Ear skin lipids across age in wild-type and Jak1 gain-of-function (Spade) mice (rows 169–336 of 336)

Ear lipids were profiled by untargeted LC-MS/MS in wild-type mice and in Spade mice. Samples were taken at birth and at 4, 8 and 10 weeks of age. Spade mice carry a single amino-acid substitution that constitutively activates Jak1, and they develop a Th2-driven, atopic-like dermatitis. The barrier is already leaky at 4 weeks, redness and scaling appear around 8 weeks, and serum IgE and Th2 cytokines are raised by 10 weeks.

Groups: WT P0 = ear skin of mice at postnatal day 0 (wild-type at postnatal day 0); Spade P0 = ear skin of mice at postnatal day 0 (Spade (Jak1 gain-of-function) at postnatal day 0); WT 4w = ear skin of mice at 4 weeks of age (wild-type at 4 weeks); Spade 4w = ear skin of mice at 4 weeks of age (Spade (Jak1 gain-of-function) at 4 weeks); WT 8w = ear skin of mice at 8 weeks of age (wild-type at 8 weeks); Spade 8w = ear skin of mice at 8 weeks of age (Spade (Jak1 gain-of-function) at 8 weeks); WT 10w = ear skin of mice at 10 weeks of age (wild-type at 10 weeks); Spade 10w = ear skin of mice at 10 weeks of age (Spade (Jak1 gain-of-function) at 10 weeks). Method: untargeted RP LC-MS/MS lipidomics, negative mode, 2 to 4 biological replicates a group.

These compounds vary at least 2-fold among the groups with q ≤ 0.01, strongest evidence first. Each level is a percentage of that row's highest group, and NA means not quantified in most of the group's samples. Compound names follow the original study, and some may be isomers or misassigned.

Molecule	WT P0	Spade P0	WT 4w	Spade 4w	WT 8w	Spade 8w	WT 10w	Spade 10w
FAHFA 18:2/30:0	100	88	90	98	73	56	84	18
Cer 18:1;O2/18:2	23	35	26	94	20	32	13	100
FA 22:0	12	14	32	77	33	73	16	100
PC 20:0_18:1	79	100	55	51	35	40	34	27
PC P-16:0/18:2	31	38	99	93	100	65	85	37
FAHFA 18:2/32:0	100	90	75	85	59	48	64	20
FA 23:1	13	20	27	70	38	32	24	100
PC 20:0_18:2	29	40	76	99	63	100	59	90
PE 17:1_18:2	31	30	78	100	73	67	78	36
Cer 18:1;O2/34:1	53	60	40	42	29	48	20	100
PC 17:1_18:1	30	33	86	100	88	82	83	45
FAHFA 18:2/33:1	100	91	83	59	71	33	61	27
PE P-17:0/22:4	34	40	82	100	87	99	99	87
PE 18:0_18:1	100	83	57	53	46	44	44	39
FAHFA 18:2/34:0	88	85	84	100	68	49	69	23
CerEOS 71:4	27	29	83	100	90	91	86	27
LPC 17:0	29	32	86	79	83	80	65	100
FA 32:0	29	33	80	78	90	73	100	42
FAHFA 18:2/36:0	68	74	99	100	95	50	90	23
SM 14:0;O2/26:0	28	33	100	76	99	86	83	96
FAHFA 18:2/37:1	88	100	89	96	88	59	69	23
PI 16:1_18:2	68	100	51	45	38	42	32	21
FAHFA 18:2/36:1	61	58	100	89	87	52	74	23
CerEOS 64:3	100	83	60	84	39	37	27	17
PS 18:0_18:2	41	41	100	93	92	95	90	98
Cer 18:0;O2/16:0;O	46	52	100	32	68	34	62	29
PE 17:0_18:1	100	80	72	76	71	49	62	28
Cer 18:1;O2/24:0;O	23	24	53	54	61	56	62	100
FAHFA 18:2/34:2	100	92	95	50	63	38	54	30
PG 18:1_18:2	35	39	74	89	78	92	87	100
Cer 18:1;O2/32:0;O	100	89	50	55	42	53	41	25
FA 34:1	27	32	100	90	91	67	86	93
LPC 14:0	58	57	47	54	36	54	27	100
Cer 18:1;O2/14:0	26	25	51	71	52	53	41	100
Cer 18:1;O2/30:0	100	88	79	71	36	35	28	24
FAHFA 18:2/36:2	65	64	100	52	73	37	59	24
Cer 18:1;O2/34:1;O	91	92	40	43	34	58	33	100
HexCer 18:1;O2/26:0	91	100	58	62	34	41	32	53
FAHFA 18:2/35:1	100	80	76	72	71	48	57	22
Cer 18:1;O2/30:1	53	54	24	23	19	22	21	100
PC 16:0_16:1	100	85	86	92	59	57	57	39
PE 18:1_20:1	33	33	94	96	100	83	95	51
LPC 20:1	27	32	46	44	48	57	49	100
CerEOS 62:3	90	61	100	94	75	36	64	15
LPC 25:0	78	82	71	100	70	65	64	33
PE 18:1_18:1	81	78	94	100	92	65	97	29
Cer 18:0;O2/18:0;O	30	31	91	74	78	99	67	100
SM 14:1;O2/21:0	28	38	76	81	96	57	100	40
PC 23:0_16:1	90	100	39	43	32	44	35	34
PC 16:0_18:1	100	100	87	84	72	61	71	40
CerEOS 71:5	64	62	100	75	71	59	58	21
Cer 18:1;O2/34:2	15	20	25	20	17	18	15	100
PC P-16:0/18:1	55	57	95	100	86	64	80	32
Cer 18:1;O2/24:1	31	37	35	28	34	47	28	100
Cer 18:1;O2/16:0;O	44	38	55	56	35	80	36	100
Cer 18:1;O2/36:1	32	33	100	79	88	98	70	93
Cer 18:0;O2/26:0;O	38	40	100	26	60	22	70	46
LPS 22:6	45	52	20	22	38	38	28	100
FAHFA 18:2/32:1	38	39	100	29	68	25	77	53
LPG 22:6	28	45	43	37	68	60	38	100
Cer 18:2;O2/16:0;O	40	36	46	47	42	99	38	100
PG 18:0_18:1	100	91	49	44	36	48	40	81
HexCer 18:1;O2/23:0	34	43	84	83	79	78	74	100
PE P-14:0/20:4	22	44	78	100	56	45	43	32
PC P-18:0/20:4	22	39	39	46	45	54	40	100
LPC 22:1	30	41	39	35	30	46	29	100
HexCer 18:1;O2/16:0	43	54	39	52	27	35	23	100
Cer 18:2;O2/16:0	43	40	32	29	32	39	26	100
PE P-18:0/18:1	42	40	87	78	97	92	100	72
FAHFA 18:2/34:1	78	77	100	81	82	58	73	31
HexCer 17:1;O2/26:0	78	92	100	90	70	47	56	36
CerEOS 63:3	41	36	75	100	53	37	40	12
Cer 17:1;O2/32:0;O	92	93	89	92	86	92	100	26
PC 18:1_22:1	84	100	44	36	38	40	36	43
Cer 18:1;O2/36:2	43	43	65	41	35	48	23	100
LPC 26:0	89	96	89	100	75	63	80	32
SM 14:1;O2/22:0	55	58	100	100	90	76	95	40
PI 18:1_18:2	45	37	86	79	65	79	71	100
LPC 22:6	22	27	29	29	31	43	29	100
Cer 18:0;O3/26:0;O	29	27	62	45	57	38	51	100
LPC 22:0	66	76	47	76	41	89	41	100
CerEOS 74:4	34	34	84	95	81	74	100	28
FA 24:0	66	66	96	100	84	63	81	40
PE P-16:0/24:4	85	100	54	59	39	56	42	65
CerEOS 70:3	32	28	74	100	58	78	69	35
FA 31:1	17	21	40	100	35	24	26	60
PC 18:1_18:1	84	100	72	77	79	62	79	31
LPS 18:1	38	32	29	26	37	38	32	100
PE P-18:0/20:3	93	100	56	56	40	42	42	57
PC 14:0_14:0	81	68	100	100	56	45	47	41
PC 26:0_18:1	69	66	100	71	67	54	76	28
LPI 18:2	37	31	38	45	46	59	38	100
PE P-15:0/18:1	76	75	85	100	97	75	92	40
LPE 18:2	30	31	33	44	30	44	36	100
Cer 18:1;O2/28:1	66	64	48	34	31	32	29	100
FA 34:2	31	29	77	42	61	48	55	100
LPE 18:0	66	60	47	41	39	55	40	100
PI 16:0_22:6	45	32	100	49	61	63	50	62
PC 20:2_20:4	32	40	100	56	54	66	58	73
PE 24:0_18:1	100	77	57	62	53	52	47	40
PS 16:0_16:1	93	100	81	75	35	39	35	52
Cer 18:1;O2/34:0	35	38	93	100	79	97	74	69
PS 22:0_18:1	87	87	95	100	80	78	78	44
LPC 24:1	78	95	49	52	40	59	41	100
PS 24:0_18:1	66	49	100	86	78	81	70	41
PC P-18:0/18:2	29	30	29	33	28	32	27	100
Cer 18:1;O2/22:1	33	47	40	57	47	59	39	100
Cer 18:1;O2/18:0	44	50	52	51	58	78	50	100
PC 16:0_16:0	100	91	84	77	59	56	57	47
FA 29:0	87	82	100	96	90	67	96	33
LPC 15:0	43	39	49	72	63	89	49	100
HexCer 18:1;O2/28:0	100	89	60	63	41	29	26	41
Cer 17:1;O2/34:0;O	39	43	81	77	92	90	100	39
CerEOS 68:3	55	42	64	100	50	74	48	33
HexCer 20:2;O2/24:0	51	55	36	29	29	44	38	100
PS 16:0_22:6	100	97	38	40	38	42	43	58
Cer 18:2;O2/26:0	91	83	71	63	47	50	45	100
PE 16:0_16:0	100	57	61	64	45	49	46	56
PS 16:0_20:4	87	82	42	55	39	64	54	100
LPC 20:2	24	25	39	45	38	56	51	100
PC P-18:0/16:0	94	88	53	51	45	53	41	100
LPC 20:4	19	34	25	38	31	53	26	100
FA 28:1	87	80	43	66	50	32	39	100
LPI 18:0	81	67	41	37	45	49	28	100
Cer 18:1;O2/17:0	38	57	61	81	67	90	55	100
CerEOS 69:4	58	71	66	100	60	69	47	31
CerEOS 72:3	32	34	79	100	70	64	91	29
PC P-18:0/18:1	89	100	32	31	45	38	56	93
Cer 17:1;O2/36:1;O	62	69	84	77	100	89	99	42
FA 30:0	82	76	100	98	91	66	97	38
PI 18:0_22:5	43	40	85	58	50	73	49	100
PE 18:1_20:4	96	100	85	78	63	67	67	47
LPC 20:0	52	57	47	72	53	84	55	100
Cer 16:1;O2/24:0	39	45	57	65	48	68	50	100
PC P-16:0/22:5	39	50	70	49	61	71	53	100
PI 18:0_16:1	78	40	92	100	86	80	81	51
LPC 21:0	49	63	54	96	55	100	47	77
PE 15:0_18:2	77	70	91	100	79	68	77	43
Cer 18:1;O2/32:0	90	91	100	93	49	73	37	56
PS 20:0_18:1	73	63	100	96	85	62	91	42
FA 30:1	59	58	38	60	42	33	33	100
Cer 17:1;O2/18:1	30	50	23	100	24	28	21	29
PC 15:0_16:0	90	81	83	100	72	69	85	42
PC P-18:0/22:4	40	44	59	72	60	70	63	100
FA 31:0	45	48	78	89	98	87	100	49
LPE 22:0	54	50	53	64	46	81	47	100
PE 16:1_20:4	97	78	60	72	83	77	100	43
PC 18:1_22:6	75	72	82	57	100	73	88	46
PE 18:1_22:6	73	76	100	79	99	85	92	46
CerEOS 72:5	100	92	97	82	54	79	41	78
FA 25:1	100	97	62	92	65	45	43	91
Cer 18:1;O2/18:1	75	100	47	93	47	60	44	87
LPG 16:0	42	48	41	51	49	53	43	100
PE 18:0_22:5	74	100	76	56	55	66	54	44
PS 16:0_18:1	91	100	75	73	60	71	47	57
PI 16:1_20:4	100	29	69	70	55	50	29	90
Cer 17:1;O2/36:1	56	70	70	70	100	62	57	33
PE P-16:0/16:0	100	49	93	88	61	64	49	76
FAHFA 18:2/28:0	52	49	91	70	87	48	100	38
PE 16:2_18:2	100	86	57	79	64	80	54	46
LPE 22:6	95	100	44	63	49	56	39	72
PC 16:1_18:3	56	53	59	73	72	100	45	63
FA 32:1	52	56	55	63	56	46	50	100
Cer 18:1;O2/34:0;O	58	72	77	92	62	100	70	41
PE P-18:0/22:5	84	100	75	65	58	67	49	69
Cer 17:1;O2/34:1;O	93	100	73	68	73	74	68	50
LPI 18:1	100	71	42	50	49	55	50	69
PS 18:1_20:4	84	100	63	49	76	78	74	92